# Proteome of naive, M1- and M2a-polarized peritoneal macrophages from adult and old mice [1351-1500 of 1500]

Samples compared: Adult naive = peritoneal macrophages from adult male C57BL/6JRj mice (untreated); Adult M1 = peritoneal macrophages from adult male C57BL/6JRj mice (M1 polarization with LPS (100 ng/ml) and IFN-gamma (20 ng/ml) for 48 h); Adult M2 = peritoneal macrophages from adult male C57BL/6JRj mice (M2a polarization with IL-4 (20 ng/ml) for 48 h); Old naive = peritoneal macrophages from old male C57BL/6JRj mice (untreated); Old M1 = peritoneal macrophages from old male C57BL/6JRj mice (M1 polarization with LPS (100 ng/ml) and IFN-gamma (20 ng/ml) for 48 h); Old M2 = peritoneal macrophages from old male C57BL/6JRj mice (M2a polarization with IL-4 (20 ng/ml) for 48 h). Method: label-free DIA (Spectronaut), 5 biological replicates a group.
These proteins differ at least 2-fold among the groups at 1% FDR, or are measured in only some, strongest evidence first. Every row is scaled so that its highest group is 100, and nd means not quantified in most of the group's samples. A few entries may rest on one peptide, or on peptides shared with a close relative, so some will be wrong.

| gene | name | Adult naive | Adult M1 | Adult M2 | Old naive | Old M1 | Old M2 |
| --- | --- | --- | --- | --- | --- | --- | --- |
| Vps18 | Vacuolar protein sorting-associated protein 18 homolog | 89 | 50 | 77 | 99 | 84 | 100 |
| Optn | Optineurin | 39 | nd | 100 | 41 | 54 | 88 |
| Got2 | Aspartate aminotransferase, mitochondrial | 100 | 91 | 63 | 80 | 84 | 48 |
| Tprkb | EKC/KEOPS complex subunit Tprkb | 60 | 44 | 54 | 100 | 61 | 55 |
| U2surp | U2 snRNP-associated SURP motif-containing protein | 53 | 100 | 48 | 51 | 58 | 47 |
| Hgsnat | Heparan-alpha-glucosaminide N-acetyltransferase | 74 | 64 | 48 | 100 | 51 | 47 |
| Mocos | Molybdenum cofactor sulfurase | 55 | 100 | 78 | 65 | 87 | 41 |
| Mfsd1 | Lysosomal dipeptide transporter MFSD1 | 44 | 48 | 100 | 45 | 70 | 79 |
| Psmg2 | Proteasome assembly chaperone 2 | 83 | 48 | 96 | 66 | 82 | 100 |
| Ubqln1 | Ubiquilin-1 | 100 | 68 | 48 | 55 | 51 | 64 |
| Gypc | Glycophorin-C | nd | 40 | 89 | 100 | 44 | 84 |
| Tor1aip2 | Torsin-1A-interacting protein 2 | 50 | 82 | 57 | 69 | 100 | 68 |
| Tecr | Very-long-chain enoyl-CoA reductase | 100 | 55 | 55 | 79 | 45 | 73 |
| Slu7 | Pre-mRNA-splicing factor SLU7 | 58 | 83 | 65 | 51 | 100 | 46 |
| Pip5k1c | Phosphatidylinositol 4-phosphate 5-kinase type-1 gamma | 57 | 69 | 97 | 49 | 75 | 100 |
| Glud1 | Glutamate dehydrogenase 1, mitochondrial | 67 | 81 | 54 | 100 | 76 | 49 |
| Cstb | Cystatin-B | 76 | 79 | 90 | 47 | 100 | 66 |
| Rps25 | Small ribosomal subunit protein eS25 | 45 | 47 | 60 | 45 | 53 | 100 |
| Mrto4 | mRNA turnover protein 4 homolog | 62 | 75 | 60 | 60 | 100 | 45 |
| Ltbp1 | Latent-transforming growth factor beta-binding protein 1 | 63 | 100 | 40 | 44 | 57 | 45 |
| Ttc1 | Tetratricopeptide repeat protein 1 | 72 | 100 | 55 | 58 | 55 | 39 |
| Pgap1 | GPI inositol-deacylase | 63 | 47 | 76 | 100 | 56 | 75 |
| Ywhaq | 14-3-3 protein theta | 57 | 100 | 70 | 77 | 48 | 61 |
| Gng12 | Guanine nucleotide-binding protein G(I)/G(S)/G(O) subunit gamma-12 | 100 | 69 | 50 | 73 | 81 | 41 |
| Cep170 | Centrosomal protein of 170 kDa | 53 | 97 | 60 | 46 | 100 | 70 |
| Fkbp5 | Peptidyl-prolyl cis-trans isomerase FKBP5 | 95 | 96 | 49 | 100 | 59 | 51 |
| Sltm | SAFB-like transcription modulator | 100 | 64 | 53 | 73 | 78 | 48 |
| Haao | 3-hydroxyanthranilate 3,4-dioxygenase | 39 | nd | nd | 100 | nd | nd |
| Bag3 | BAG family molecular chaperone regulator 3 | 67 | 76 | 51 | 41 | 95 | 100 |
| Abcg1 | ATP-binding cassette sub-family G member 1 | nd | nd | 91 | 49 | nd | 100 |
| Prpf40a | Pre-mRNA-processing factor 40 homolog A | 64 | 100 | 42 | 65 | 75 | 45 |
| Ciao1 | Probable cytosolic iron-sulfur protein assembly protein CIAO1 | 49 | 40 | 100 | 66 | 91 | 83 |
| Rps11 | Small ribosomal subunit protein uS17 | 46 | 51 | 72 | 69 | 48 | 100 |
| Mndal | Myeloid cell nuclear differentiation antigen-like protein | 81 | 100 | 80 | 69 | 74 | 48 |
| Pctp | Phosphatidylcholine transfer protein | 73 | 64 | 88 | 49 | 83 | 100 |
| Krt8 | Keratin, type II cytoskeletal 8 | nd | 50 | nd | 100 | 53 | nd |
| Nadk | NAD kinase | 93 | 91 | 52 | 45 | 100 | 54 |
| Rad23b | UV excision repair protein RAD23 homolog B | 80 | 77 | 40 | 100 | 50 | 52 |
| Trim65 | E3 ubiquitin-protein ligase TRIM65 | 100 | 45 | 80 | 75 | 68 | 79 |
| Calhm6 | Calcium homeostasis modulator protein 6 | nd | 99 | 41 | nd | 100 | nd |
| Cfp | Properdin | 94 | 44 | 100 | 94 | 51 | 84 |
| Adi1 | Acireductone dioxygenase | 50 | nd | 67 | 100 | 48 | 73 |
| Rnf40 | E3 ubiquitin-protein ligase BRE1B | 41 | 68 | 63 | 67 | 100 | 74 |
| Lpcat3 | Lysophospholipid acyltransferase 5 | 93 | 47 | 82 | 88 | 78 | 100 |
| Nipsnap3b | Protein NipSnap homolog 3B | 100 | 78 | 62 | 54 | 50 | 67 |
| Tmem167a | Protein kish-A | 76 | 91 | 40 | 100 | 76 | 78 |
| Txndc5 | Thioredoxin domain-containing protein 5 | 47 | 83 | 72 | 100 | 55 | 61 |
| Slc25a19 | Mitochondrial thiamine pyrophosphate carrier | 66 | nd | 44 | 100 | 41 | 51 |
| Rps6 | Small ribosomal subunit protein eS6 | 47 | 50 | 86 | 63 | 70 | 100 |
| Rad21 | Double-strand-break repair protein rad21 homolog | 69 | 42 | 45 | 100 | 45 | 41 |
| Smchd1 | Structural maintenance of chromosomes flexible hinge domain-containing protein 1 | 69 | 75 | 51 | 100 | 74 | 50 |
| Mef2a | Myocyte-specific enhancer factor 2A | 96 | nd | 78 | 100 | 49 | 58 |
| Lypla2 | Acyl-protein thioesterase 2 | 67 | 100 | 43 | 67 | 54 | 51 |
| Txnrd2 | Thioredoxin reductase 2, mitochondrial | 77 | 100 | 67 | 46 | 66 | 57 |
| Cd244 | Natural killer cell receptor 2B4 | 79 | 45 | 67 | 100 | 74 | 82 |
| Tjp1 | Tight junction protein 1 | nd | 100 | 41 | nd | 73 | 56 |
| Mycbp2 | E3 ubiquitin-protein ligase MYCBP2 | 88 | 78 | 100 | 93 | 48 | 100 |
| St7 | Suppressor of tumorigenicity 7 protein | 49 | nd | 56 | nd | 65 | 100 |
| Clec4a | C-type lectin domain family 4 member A | nd | nd | 53 | 31 | nd | 100 |
| Swap70 | Switch-associated protein 70 | 85 | 51 | 50 | 100 | 60 | 67 |
| Parvb | Beta-parvin | 73 | 100 | 93 | 49 | 91 | 91 |
| Mccc2 | Methylcrotonoyl-CoA carboxylase beta chain, mitochondrial | 98 | 46 | 85 | 100 | 56 | 87 |
| Atp5mj | ATP synthase F(0) complex subunit j, mitochondrial | 66 | 100 | 45 | 43 | 52 | 54 |
| Srsf1 | Serine/arginine-rich splicing factor 1 | 76 | 62 | 49 | 100 | 49 | 57 |
| Edf1 | Endothelial differentiation-related factor 1 | 43 | 80 | 72 | 58 | 68 | 100 |
| Ythdf2 | YTH domain-containing family protein 2 | 75 | nd | 54 | 100 | 43 | 80 |
| Fundc2 | FUN14 domain-containing protein 2 | 100 | 49 | 77 | 56 | 52 | 65 |
| Hdac1 | Histone deacetylase 1 | 68 | 100 | 70 | 100 | 53 | 42 |
| Ms4a8 | Membrane-spanning 4-domains subfamily A member 8 | 46 | nd | 100 | 69 | nd | 74 |
| Rps15 | Small ribosomal subunit protein uS19 | 70 | 42 | 74 | 100 | 53 | 94 |
| Srsf9 | Serine/arginine-rich splicing factor 9 | 100 | 58 | 65 | 72 | 47 | 54 |
| Sh3bp2 | SH3 domain-binding protein 2 | nd | nd | 44 | nd | 100 | 57 |
| Bcap29 | B-cell receptor-associated protein 29 | 71 | 100 | 81 | 48 | 92 | 75 |
| Slc39a7 | Zinc transporter SLC39A7 | 47 | 100 | 85 | 54 | 76 | 93 |
| Sec24a | Protein transport protein Sec24A | 47 | 100 | 80 | 59 | 42 | 77 |
| Tacc1 | Transforming acidic coiled-coil-containing protein 1 | 55 | 49 | 100 | 72 | 65 | 96 |
| Hspa12a | Heat shock 70 kDa protein 12A | 100 | 89 | 70 | 72 | 59 | 48 |
| Metap1 | Methionine aminopeptidase 1 | 86 | 42 | 60 | 61 | 71 | 100 |
| Npc1 | NPC intracellular cholesterol transporter 1 | 54 | 100 | 48 | 47 | 55 | 48 |
| Hnrnpf | Heterogeneous nuclear ribonucleoprotein F | 68 | 93 | 74 | 100 | 50 | 54 |
| Set | Protein SET | 71 | 58 | 58 | 100 | 47 | 49 |
| Acat1 | Acetyl-CoA acetyltransferase, mitochondrial | 65 | 82 | 47 | 100 | 53 | 58 |
| Fam76b | Protein FAM76B | 45 | 82 | 93 | 92 | 100 | 70 |
| Rbm26 | RNA-binding protein 26 | 79 | 100 | 67 | 58 | 67 | 49 |
| Gtf2a1 | Transcription initiation factor IIA subunit 1 | 100 | nd | nd | 53 | 49 | 33 |
| Grk2 | Beta-adrenergic receptor kinase 1 | 86 | 77 | 68 | 100 | 45 | 70 |
| Mapk9 | Mitogen-activated protein kinase 9 | 49 | 100 | 68 | 59 | 66 | 58 |
| Arf3 | ADP-ribosylation factor 3 | 55 | nd | 54 | 51 | 100 | 45 |
| Slc25a10 | Mitochondrial dicarboxylate carrier | 50 | 65 | 84 | 63 | 79 | 100 |
| Mkln1 | Muskelin | 49 | nd | 69 | 58 | 100 | 83 |
| Dnttip2 | Deoxynucleotidyltransferase terminal-interacting protein 2 | 100 | nd | 46 | 99 | 64 | 51 |
| Angel2 | Protein angel homolog 2 | 48 | 61 | 60 | 100 | 57 | 75 |
| Plaur | Urokinase plasminogen activator surface receptor | 53 | 100 | 47 | 55 | 56 | 46 |
| Tm9sf1 | Transmembrane 9 superfamily member 1 | 70 | 78 | 100 | 45 | 78 | 100 |
| Rnaset2 | Ribonuclease T2 | 87 | 47 | 96 | 84 | 59 | 100 |
| Eif3d | Eukaryotic translation initiation factor 3 subunit D | 78 | 50 | 68 | 65 | 55 | 100 |
| Mindy2 | Ubiquitin carboxyl-terminal hydrolase MINDY-2 | 64 | 46 | 100 | 69 | 78 | 97 |
| Htt | Huntingtin | 49 | 49 | 100 | 69 | 59 | 98 |
| Cetn2 | Centrin-2 | 49 | 45 | 79 | 68 | 58 | 100 |
| Exosc3 | Exosome complex component RRP40 | 69 | 100 | 47 | 83 | 48 | 71 |
| Thoc6 | THO complex subunit 6 homolog | 51 | nd | 49 | 60 | 100 | 57 |
| Tmem109 | Voltage-gated monoatomic cation channel TMEM109 | 100 | 70 | 48 | 86 | 67 | 56 |
| Vps45 | Vacuolar protein sorting-associated protein 45 | 100 | 50 | 73 | 96 | 82 | 95 |
| Trir | Telomerase RNA component interacting RNase | 100 | 53 | 51 | 50 | 59 | 55 |
| Dab2 | Disabled homolog 2 | 49 | 80 | 100 | 57 | 64 | 72 |
| Nudt5 | ADP-sugar pyrophosphatase | 100 | 82 | 61 | 88 | 46 | 62 |
| Aspa | Aspartoacylase | 59 | 48 | 69 | 92 | 100 | 90 |
| Ak2 | Adenylate kinase 2, mitochondrial | 100 | 50 | 68 | 75 | 50 | 69 |
| Phka2 | Phosphorylase b kinase regulatory subunit alpha, liver isoform | 84 | nd | 60 | 51 | 48 | 100 |
| Tbc1d23 | TBC1 domain family member 23 | 57 | nd | 77 | 49 | 100 | 78 |
| Hipk1 | Homeodomain-interacting protein kinase 1 | 78 | 52 | 100 | 99 | 50 | 78 |
| Dicer1 | Endoribonuclease Dicer | 47 | nd | 100 | nd | nd | 72 |
| Map1lc3a | Microtubule-associated protein 1 light chain 3 alpha | nd | nd | 55 | nd | 48 | 100 |
| Dhx32 | Putative pre-mRNA-splicing factor ATP-dependent RNA helicase DHX32 | 70 | 48 | 71 | 86 | 100 | 80 |
| Aatk | Serine/threonine-protein kinase LMTK1 | 86 | nd | 49 | 100 | 58 | 67 |
| Chmp4b | Charged multivesicular body protein 4b | 47 | 100 | 74 | 54 | 78 | 52 |
| Rmdn3 | Regulator of microtubule dynamics protein 3 | 47 | 100 | 84 | 60 | 73 | 56 |
| Mrrf | Ribosome-recycling factor, mitochondrial | 39 | nd | 62 | 48 | nd | 100 |
| Ddx42 | ATP-dependent RNA helicase DDX42 | 96 | 47 | 69 | 73 | 100 | 68 |
| Cox5a | Cytochrome c oxidase subunit 5A, mitochondrial | 49 | 61 | 100 | 78 | 47 | 63 |
| Gnl3 | Guanine nucleotide-binding protein-like 3 | 57 | nd | 95 | 44 | nd | 100 |
| Trappc13 | Trafficking protein particle complex subunit 13 | 87 | 50 | 97 | 80 | 83 | 100 |
| Smad3 | Mothers against decapentaplegic homolog 3 | 100 | nd | nd | 99 | nd | 48 |
| Rad9a | Cell cycle checkpoint control protein RAD9A | 73 | nd | 71 | 100 | 48 | 62 |
| Rpl30 | Large ribosomal subunit protein eL30 | 73 | 69 | 86 | 72 | 50 | 100 |
| Ccs | Copper chaperone for superoxide dismutase | 62 | 49 | 86 | 81 | 77 | 100 |
| Hal | Histidine ammonia-lyase | 88 | 84 | 50 | 100 | 92 | 59 |
| Ap2s1 | AP-2 complex subunit sigma | 100 | 50 | 56 | 64 | 59 | 68 |
| Snrpd2 | Small nuclear ribonucleoprotein Sm D2 | 100 | 92 | 50 | 68 | 90 | 61 |
| Lect2 | Leukocyte cell-derived chemotaxin-2 | nd | 100 | 50 | 78 | 52 | 43 |
| Ube2a | Ubiquitin-conjugating enzyme E2 A | 68 | nd | 24 | 49 | 37 | 100 |
| FRRS1 | Ferric-chelate reductase 1 | 51 | nd | 100 | nd | nd | 73 |
| Hgfac | Hepatocyte growth factor activator serine protease | 37 | nd | nd | 100 | nd | nd |
| Fosl2 | Fos-related antigen 2 | nd | 100 | nd | nd | 66 | nd |
| Cxcl9 | C-X-C motif chemokine 9 | nd | 100 | nd | nd | 79 | nd |
| Polr2i | DNA-directed RNA polymerase II subunit RPB9 | nd | nd | nd | 100 | nd | 44 |
| Rufy3 | Protein RUFY3 | nd | nd | 58 | nd | 100 | 60 |
| Mrpl39 | Large ribosomal subunit protein mL39 | 68 | nd | 100 | 90 | nd | 93 |
| Slc30a5 | Proton-coupled zinc antiporter SLC30A5 | 63 | nd | 62 | 87 | 100 | 99 |
| Ndufv3 | NADH dehydrogenase [ubiquinone] flavoprotein 3, mitochondrial | 73 | nd | 53 | 100 | nd | 87 |
| Pola1 | DNA polymerase alpha catalytic subunit | nd | 92 | 79 | nd | 100 | nd |
| Comp | Cartilage oligomeric matrix protein | 100 | nd | nd | 84 | nd | nd |
| Scamp5 | Secretory carrier-associated membrane protein 5 | 100 | nd | 66 | nd | 60 | 59 |
| Tmem26 | Transmembrane protein 26 | nd | nd | 68 | nd | nd | 100 |
| Hebp1 | Heme-binding protein 1 | nd | nd | 100 | nd | nd | 88 |
| Jun | Transcription factor Jun | nd | nd | 88 | nd | 80 | 100 |
| Golt1b | Vesicle transport protein GOT1B | 94 | nd | 100 | nd | 83 | 85 |
| Scimp | SLP adapter and CSK-interacting membrane protein | nd | nd | 100 | nd | nd | 90 |
| Gimap5/Gimap3 | GTPase IMAP family member 5 | nd | nd | nd | 100 | nd | nd |
| P2rx1 | P2X purinoceptor 1 | 100 | nd | nd | nd | nd | nd |